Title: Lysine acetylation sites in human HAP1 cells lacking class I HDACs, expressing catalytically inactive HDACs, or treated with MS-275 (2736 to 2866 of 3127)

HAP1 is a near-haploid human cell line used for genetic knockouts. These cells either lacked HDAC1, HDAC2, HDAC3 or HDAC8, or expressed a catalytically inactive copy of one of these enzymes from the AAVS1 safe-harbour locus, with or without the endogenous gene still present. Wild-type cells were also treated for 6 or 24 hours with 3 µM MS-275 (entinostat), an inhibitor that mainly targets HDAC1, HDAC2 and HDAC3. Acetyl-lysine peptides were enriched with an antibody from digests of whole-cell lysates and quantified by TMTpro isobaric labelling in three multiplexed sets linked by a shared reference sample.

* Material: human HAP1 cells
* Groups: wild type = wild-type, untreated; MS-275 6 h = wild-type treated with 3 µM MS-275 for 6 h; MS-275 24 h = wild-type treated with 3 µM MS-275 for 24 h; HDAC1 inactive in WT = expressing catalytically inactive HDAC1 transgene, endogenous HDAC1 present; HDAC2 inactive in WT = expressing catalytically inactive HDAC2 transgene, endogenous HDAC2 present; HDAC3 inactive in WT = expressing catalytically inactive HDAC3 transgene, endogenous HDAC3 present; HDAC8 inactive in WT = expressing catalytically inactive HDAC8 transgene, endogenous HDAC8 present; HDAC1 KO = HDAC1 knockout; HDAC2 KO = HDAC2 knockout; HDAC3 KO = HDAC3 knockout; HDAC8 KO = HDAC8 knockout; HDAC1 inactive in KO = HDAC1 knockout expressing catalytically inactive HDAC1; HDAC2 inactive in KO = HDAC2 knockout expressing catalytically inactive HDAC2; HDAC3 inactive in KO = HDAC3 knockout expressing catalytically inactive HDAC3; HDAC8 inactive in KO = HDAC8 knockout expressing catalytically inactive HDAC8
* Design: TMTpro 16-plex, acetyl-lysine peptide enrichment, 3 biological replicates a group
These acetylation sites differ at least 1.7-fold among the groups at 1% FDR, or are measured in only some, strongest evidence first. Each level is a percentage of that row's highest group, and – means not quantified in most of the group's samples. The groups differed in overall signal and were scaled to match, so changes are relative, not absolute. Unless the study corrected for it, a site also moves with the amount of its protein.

gene_name,site,accession,protein,wild type,MS-275 6 h,MS-275 24 h,HDAC1 inactive in WT,HDAC2 inactive in WT,HDAC3 inactive in WT,HDAC8 inactive in WT,HDAC1 KO,HDAC2 KO,HDAC3 KO,HDAC8 KO,HDAC1 inactive in KO,HDAC2 inactive in KO,HDAC3 inactive in KO,HDAC8 inactive in KO
BAZ2A,K651,Q9UIF9,Bromodomain adjacent to zinc finger domain protein 2A,77,70,80,65,61,81,64,66,46,84,65,63,77,100,73
ECI2,K64,O75521,Enoyl-CoA delta isomerase 2,77,84,83,86,91,66,87,79,90,58,90,100,85,68,73
HBS1L,K140,Q9Y450,HBS1-like protein,97,89,76,80,79,95,67,64,49,92,66,56,100,95,80
CHML,K185,P26374,Rab proteins geranylgeranyltransferase component A 2,79,67,73,99,85,100,78,48,61,64,54,79,60,62,72
ACIN1,K359,Q9UKV3,Apoptotic chromatin condensation inducer in the nucleus,83,66,50,76,79,99,79,67,60,86,74,77,100,99,83
TIGAR,K82,Q9NQ88,"Fructose-2,6-bisphosphatase TIGAR",100,95,90,79,82,65,88,84,79,67,79,88,68,57,78
TCOF1,K746,Q13428,Treacle protein,67,58,55,71,64,80,64,60,50,84,62,76,90,100,75
HSPD1,K91,P10809,"60 kDa heat shock protein, mitochondrial",88,100,84,71,66,71,87,85,85,67,70,63,56,67,73
CREBBP,K1216,Q92793,CREB-binding protein,63,53,57,86,81,100,67,51,52,88,56,78,92,90,72
RPS9,K52,P46781,Small ribosomal subunit protein uS4,54,59,56,51,57,69,48,78,59,100,64,50,51,71,61
DPF2,K207,Q92785,Zinc finger protein ubi-d4,55,52,48,54,54,63,71,64,66,96,61,72,73,100,72
YLPM1,K317,P49750,YLP motif-containing protein 1,61,66,46,65,57,68,50,56,53,84,59,61,100,91,74
ZYX,K272,Q15942,Zyxin,72,67,65,61,62,74,61,65,57,100,63,58,59,91,63
SUPT4H1,K109,P63272,Transcription elongation factor SPT4,80,69,61,66,67,91,63,68,54,94,71,66,91,100,74
KIF23,K543,Q02241,Kinesin-like protein KIF23,73,64,56,65,72,83,66,70,65,71,71,70,78,100,72
NUFIP1,K277,Q9UHK0,FMR1-interacting protein NUFIP1,72,78,100,77,72,80,59,61,51,84,57,68,90,90,74
HNRNPU,K516,Q00839,Heterogeneous nuclear ribonucleoprotein U,83,85,75,70,74,82,85,89,100,90,84,79,53,81,79
EMC1,K147,Q8N766,ER membrane protein complex subunit 1,75,77,78,57,66,56,82,100,96,69,83,78,68,62,79
CLSPN,K600,Q9HAW4,Claspin,73,63,57,69,73,100,61,65,49,76,68,69,94,75,88
ATP1A1,K54,P05023,Sodium/potassium-transporting ATPase subunit alpha-1,81,83,100,68,66,62,73,97,95,63,85,83,68,57,79
COX4I1,K140,P13073,"Cytochrome c oxidase subunit 4 isoform 1, mitochondrial",77,83,74,68,74,57,94,100,97,63,92,95,75,59,85
ZC3H14,K160,Q6PJT7,Zinc finger CCCH domain-containing protein 14,58,55,57,80,79,83,78,54,65,91,74,84,97,100,80
ZFP64,K142,Q9NTW7,Zinc finger protein 64,71,56,50,84,83,70,79,62,65,68,72,91,100,71,85
NKAP,K112,Q8N5F7,NF-kappa-B-activating protein,62,55,55,71,73,76,69,57,53,92,71,71,69,100,77
RAD23B,K63,P54727,UV excision repair protein RAD23 homolog B,78,79,78,77,74,70,81,89,100,64,72,66,68,57,73
DCAF5,K938,Q96JK2,DDB1- and CUL4-associated factor 5,75,70,54,83,77,81,65,65,57,70,69,77,100,83,86
CHD9,K499,Q3L8U1,Chromodomain-helicase-DNA-binding protein 9,70,72,78,82,85,62,62,54,53,54,61,76,100,56,62
EAF1,K118,Q96JC9,ELL-associated factor 1,68,87,69,65,58,67,48,57,49,86,50,60,100,98,72
CCT2,K204,P78371,T-complex protein 1 subunit beta,80,84,83,68,68,68,78,100,93,75,82,67,61,53,64
TCF20,K446,Q9UGU0,Transcription factor 20,65,57,49,70,73,69,68,56,61,81,58,81,100,88,64
PRDM10,K658,Q9NQV6,PR domain zinc finger protein 10,68,54,69,79,75,100,62,52,51,77,68,70,82,84,61
TAF7,K291,Q15545,Transcription initiation factor TFIID subunit 7,77,64,53,67,70,96,57,66,53,94,77,66,91,100,76
PPIG,K662,Q13427,Peptidyl-prolyl cis-trans isomerase G,71,62,51,63,61,80,63,63,59,95,63,75,96,100,67
BCL9,K171,O00512,B-cell CLL/lymphoma 9 protein,98,77,69,98,88,100,91,65,65,52,73,83,82,56,55
TPM3,K232,P06753,Tropomyosin alpha-3 chain,86,87,80,63,63,66,73,61,63,100,71,59,56,79,64
LDHA,K278,P00338,L-lactate dehydrogenase A chain,67,61,58,58,63,61,69,56,67,55,61,100,51,50,52
NIPBL,K1247,Q6KC79,Nipped-B-like protein,68,55,53,69,65,85,75,60,58,82,61,66,70,100,78
MKLN1,K78,Q9UL63,Muskelin,89,85,100,74,75,72,82,82,70,59,84,75,69,57,82
GNPAT,K643,O15228,Dihydroxyacetone phosphate acyltransferase,84,76,97,91,96,100,91,60,61,54,72,89,67,94,77
HSPA5,K163,P11021,Endoplasmic reticulum chaperone BiP,66,69,100,58,57,54,65,81,69,73,58,61,60,59,70
ANK3,K4327,Q12955,Ankyrin-3,86,82,77,81,71,80,61,61,49,100,70,63,90,98,77
SPTAN1,K335,Q13813,"Spectrin alpha chain, non-erythrocytic 1",67,70,100,66,59,61,67,69,79,58,67,69,66,57,63
MAVS,K348,Q7Z434,Mitochondrial antiviral-signaling protein,75,76,74,75,62,80,68,71,57,100,64,59,68,95,76
CREBZF,K184,Q9NS37,CREB/ATF bZIP transcription factor,69,59,47,71,66,100,65,68,75,94,78,63,64,92,70
RSF1,K305,Q96T23,Remodeling and spacing factor 1,68,62,54,82,77,72,69,62,65,69,72,72,100,84,78
RAC1,K5,P63000,Ras-related C3 botulinum toxin substrate 1,65,72,72,59,71,57,86,85,100,71,75,65,67,54,64
CLUH,K1186,O75153,Clustered mitochondria protein homolog,76,87,100,74,75,59,68,67,59,49,63,58,65,51,43
DDX18,K645,Q9NVP1,ATP-dependent RNA helicase DDX18,61,67,60,54,61,72,64,77,78,100,71,55,52,87,67
CALR,K355,P27797,Calreticulin,58,63,71,56,60,56,67,66,68,60,100,54,57,59,60
AGPS,K116,O00116,"Alkyldihydroxyacetonephosphate synthase, peroxisomal",81,79,94,76,70,86,66,65,55,61,61,73,100,84,81
EIF3H,K274,O15372,Eukaryotic translation initiation factor 3 subunit H,83,89,96,69,67,69,75,95,100,68,87,70,65,56,77
DIAPH3,K1110,Q9NSV4,Protein diaphanous homolog 3,76,75,84,87,86,84,57,68,75,78,69,77,100,82,93
HSPA1A,K595,P0DMV8,Heat shock 70 kDa protein 1A,77,88,100,89,80,80,78,81,82,61,80,80,83,53,72
DDX47,K420,Q9H0S4,Probable ATP-dependent RNA helicase DDX47,78,75,69,80,75,84,62,72,54,80,63,71,91,100,83
KIFC1,K86,Q9BW19,Kinesin-like protein KIFC1,59,62,54,74,78,61,62,59,49,62,55,71,100,69,69
THRAP3,K467,Q9Y2W1,Thyroid hormone receptor-associated protein 3,67,80,71,53,60,74,80,93,100,79,82,72,61,76,67
FKBP3,K52,Q00688,Peptidyl-prolyl cis-trans isomerase FKBP3,77,79,83,80,72,59,72,84,100,61,75,81,70,55,72
TCF12,K181,Q99081,Transcription factor 12,54,58,63,77,76,69,56,51,52,60,52,75,100,63,68
NCL,K116,P19338,Nucleolin,70,71,66,75,70,83,59,61,52,81,57,79,94,100,70
RSBN1L,K742,Q6PCB5,Lysine-specific demethylase RSBN1L,70,61,55,82,75,76,64,59,57,67,63,74,100,70,65
NPAT,K1030,Q14207,Protein NPAT,87,77,52,72,71,86,73,85,60,100,82,63,98,100,70
CDK12,K493,Q9NYV4,Cyclin-dependent kinase 12,75,79,62,68,64,83,57,76,65,89,68,69,90,100,88
WDR5,K256,P61964,WD repeat-containing protein 5,95,100,80,81,64,64,99,78,88,47,78,91,68,59,80
NUCKS1,K201,Q9H1E3,Nuclear ubiquitous casein and cyclin-dependent kinase substrate 1,78,68,48,86,77,65,57,50,53,62,52,69,100,67,65
ACIN1,K506,Q9UKV3,Apoptotic chromatin condensation inducer in the nucleus,86,82,54,80,76,98,83,87,89,90,82,87,99,100,94
MAP2K3,K183,P46734,Dual specificity mitogen-activated protein kinase kinase 3,66,73,70,82,77,70,76,86,100,61,66,80,65,44,64
UBR1,K1014,Q8IWV7,E3 ubiquitin-protein ligase UBR1,80,66,71,85,94,70,82,57,59,59,62,70,100,70,75
MTHFD1,K848,P11586,"C-1-tetrahydrofolate synthase, cytoplasmic",84,86,79,84,82,56,76,78,100,64,83,77,83,62,74
ZNF148,K342,Q9UQR1,Zinc finger protein 148,74,71,50,84,75,100,70,64,57,62,74,81,99,80,71
EEF1A1,K154,P68104,Elongation factor 1-alpha 1,83,88,84,63,72,100,86,80,64,87,75,57,65,70,78
NOLC1,K505,Q14978,Nucleolar and coiled-body phosphoprotein 1,69,66,94,76,61,78,64,56,54,85,58,74,86,100,76
ATAD2,K473,Q6PL18,ATPase family AAA domain-containing protein 2,67,68,58,86,88,76,81,78,82,68,86,100,100,61,75
RANGAP1,K524,P46060,Ran GTPase-activating protein 1,83,74,100,85,85,87,79,69,57,85,63,75,89,93,80
RSF1,K816,Q96T23,Remodeling and spacing factor 1,66,67,61,75,69,94,65,57,65,74,61,81,100,92,80
DDX27,K215,Q96GQ7,Probable ATP-dependent RNA helicase DDX27,86,87,76,70,69,83,91,95,92,87,100,74,56,88,82
KMT2C,K3706,Q8NEZ4,Histone-lysine N-methyltransferase 2C,68,58,52,76,81,79,74,64,63,92,68,85,94,100,77
QSER1,K293,Q2KHR3,Glutamine and serine-rich protein 1,69,59,45,70,66,64,50,52,48,93,50,54,100,99,66
CDC123,K218,O75794,Translation initiation factor eIF2 assembly protein,97,100,84,70,61,64,72,83,70,70,71,62,55,58,78
CDC42,K5,P60953,Cell division control protein 42 homolog,66,75,72,57,65,50,83,86,100,57,66,64,54,55,68
IDH1,K233,O75874,Isocitrate dehydrogenase [NADP] cytoplasmic,97,100,95,74,82,71,85,87,84,77,85,66,58,62,73
RRP15,K187,Q9Y3B9,RRP15-like protein,77,82,73,53,62,59,64,80,78,100,85,67,58,89,71
MRPL47,K144,Q9HD33,Large ribosomal subunit protein uL29m,61,59,67,68,70,77,69,58,55,80,70,64,80,100,67
NOC3L,K628,Q8WTT2,Nucleolar complex protein 3 homolog,77,74,72,50,64,77,69,100,83,87,82,69,58,85,82
RALGAPA1,K1145,Q6GYQ0,Ral GTPase-activating protein subunit alpha-1,100,80,95,91,72,94,68,63,47,70,72,56,87,72,89
MAGEB2,K114,O15479,Melanoma-associated antigen B2,96,70,92,84,93,82,85,58,46,65,67,71,100,78,75
TMPO,K674,P42166,"Lamina-associated polypeptide 2, isoform alpha",73,71,56,72,80,78,70,70,64,73,73,79,100,76,80
KMT2C,K2769,Q8NEZ4,Histone-lysine N-methyltransferase 2C,65,52,73,91,95,96,88,53,63,77,70,96,100,99,77
NOP2,K76,P46087,28S rRNA (cytosine(4447)-C(5))-methyltransferase,76,87,100,77,78,88,66,76,57,63,64,63,77,76,100
PITRM1,K473,Q5JRX3,"Presequence protease, mitochondrial",85,78,90,82,83,72,96,76,100,56,81,92,72,64,83
ZC3HC1,K31,Q86WB0,Zinc finger C3HC-type protein 1,71,82,82,79,69,90,65,64,68,90,50,74,89,100,79
ATRX,K623,P46100,Transcriptional regulator ATRX,68,61,67,81,81,74,74,57,66,61,62,100,61,68,71
CANX,K233,P27824,Calnexin,61,63,68,55,57,56,71,75,81,100,73,66,57,85,66
KAT7,K277,O95251,Histone acetyltransferase KAT7,77,61,46,84,75,84,72,66,57,64,67,74,100,77,79
PTMS,K27,P20962,Parathymosin,76,72,97,100,90,80,78,56,58,72,59,90,99,68,70
ZC3H13,K573,Q5T200,Zinc finger CCCH domain-containing protein 13,61,66,80,69,64,82,62,57,57,80,56,71,100,98,69
EXOSC2,K65,Q13868,Exosome complex component RRP4,100,88,90,100,81,65,98,72,80,51,77,88,77,66,76
NBN,K544,O60934,Nibrin,63,67,58,72,66,62,53,50,48,54,46,75,100,71,62
ETV3,K400,P41162,ETS translocation variant 3,78,65,65,62,64,90,56,62,56,74,51,63,70,100,69
LBR,K183,Q14739,Delta(14)-sterol reductase LBR,66,79,71,65,63,62,61,76,100,62,62,70,58,58,59
NSD2,K78,O96028,Histone-lysine N-methyltransferase NSD2,67,65,59,83,76,92,63,64,56,77,70,78,100,83,76
THUMPD2,K145,Q9BTF0,U6 snRNA (guanine-N(2))-methyltransferase THUMPD2,85,86,100,91,93,93,66,63,56,69,69,81,80,71,74
HNRNPK,K461,P61978,Heterogeneous nuclear ribonucleoprotein K,71,65,50,69,70,82,60,62,57,80,61,73,80,100,73
NIFK,K226,Q9BYG3,MKI67 FHA domain-interacting nucleolar phosphoprotein,71,65,61,58,61,77,54,68,51,96,64,60,60,100,79
KNL1,K1214,Q8NG31,Outer kinetochore KNL1 complex subunit KNL1,80,69,61,90,82,79,62,66,47,71,63,72,100,76,77
FAM3C,K201,Q92520,Protein FAM3C,78,75,100,68,74,58,70,82,86,67,74,77,68,57,69
SP3,K6,Q02447,Transcription factor Sp3,62,49,55,79,81,64,70,52,54,62,62,87,100,74,72
AFF1,K681,P51825,AF4/FMR2 family member 1,76,75,94,90,81,59,69,72,61,51,74,86,100,67,81
EP300,K1050,Q09472,Histone acetyltransferase p300,86,63,56,84,84,93,68,59,53,91,62,79,98,100,81
RNF7,K28,Q9UBF6,RING-box protein 2,76,70,73,80,82,83,69,64,53,87,63,64,100,96,65
SLC4A1AP,K703,Q9BWU0,Kanadaptin,70,100,96,80,70,77,57,62,53,70,57,68,95,78,70
GMNN,K27,O75496,Geminin,82,69,75,95,87,100,68,70,54,90,69,67,94,94,77
NASP,K455,P49321,Nuclear autoantigenic sperm protein,66,62,61,90,78,80,75,66,71,100,57,81,68,97,78
DDX5,K40,P17844,Probable ATP-dependent RNA helicase DDX5,67,64,60,66,65,79,59,63,54,90,62,72,92,100,80
SMC2,K711,O95347,Structural maintenance of chromosomes protein 2,78,73,82,82,86,63,77,82,100,62,79,83,92,54,73
ZNF281,K792,Q9Y2X9,Zinc finger protein 281,73,68,50,67,55,69,57,65,49,92,60,61,86,100,69
THRAP3,K527,Q9Y2W1,Thyroid hormone receptor-associated protein 3,72,70,53,69,60,79,62,72,59,78,62,68,88,100,75
ZMYM2,K532,Q9UBW7,Zinc finger MYM-type protein 2,52,63,100,61,56,55,58,57,59,73,58,57,55,69,58
HOXA13,K209,P31271,Homeobox protein Hox-A13,81,63,53,100,93,88,86,57,60,45,67,84,82,54,78
ATP5IF1,K72,Q9UII2,"ATPase inhibitor, mitochondrial",77,86,79,65,57,48,58,70,100,53,69,54,82,53,62
MGA,K3020,Q8IWI9,MAX gene-associated protein,74,66,68,79,79,96,66,70,57,86,67,81,100,92,73
HNRNPA2B1,K112,P22626,Heterogeneous nuclear ribonucleoproteins A2/B1,65,63,53,64,72,81,77,59,70,87,62,77,68,100,65
DST,K2978,Q03001,Dystonin,76,76,89,81,93,74,98,57,62,96,82,86,100,97,80
ZFHX4,K1274,Q86UP3,Zinc finger homeobox protein 4,79,69,54,98,96,73,78,78,64,51,77,99,100,61,89
MATR3,K711,P43243,Matrin-3,65,66,81,74,71,97,54,62,67,90,57,86,100,100,79
PHIP,K1542,Q8WWQ0,PH-interacting protein,61,56,56,79,74,78,60,51,50,59,64,75,100,72,70
U2SURP,K4,O15042,U2 snRNP-associated SURP motif-containing protein,71,71,100,73,79,91,60,56,52,78,59,72,78,90,70
WDR82,K201,Q6UXN9,WD repeat-containing protein 82,87,100,71,67,65,54,87,89,92,57,81,64,55,56,71
KIF20A,K846,O95235,Kinesin-like protein KIF20A,70,74,78,74,79,79,59,66,53,84,70,74,100,90,88
CA5B,K249,Q9Y2D0,"Carbonic anhydrase 5B, mitochondrial",72,61,91,76,72,96,100,57,53,70,71,69,73,84,70
ELAC2,K193,Q9BQ52,Zinc phosphodiesterase ELAC protein 2,70,64,55,79,77,82,59,59,53,70,65,72,100,77,73
EP300,K1167,Q09472,Histone acetyltransferase p300,77,59,49,87,84,72,73,62,54,81,67,78,100,87,83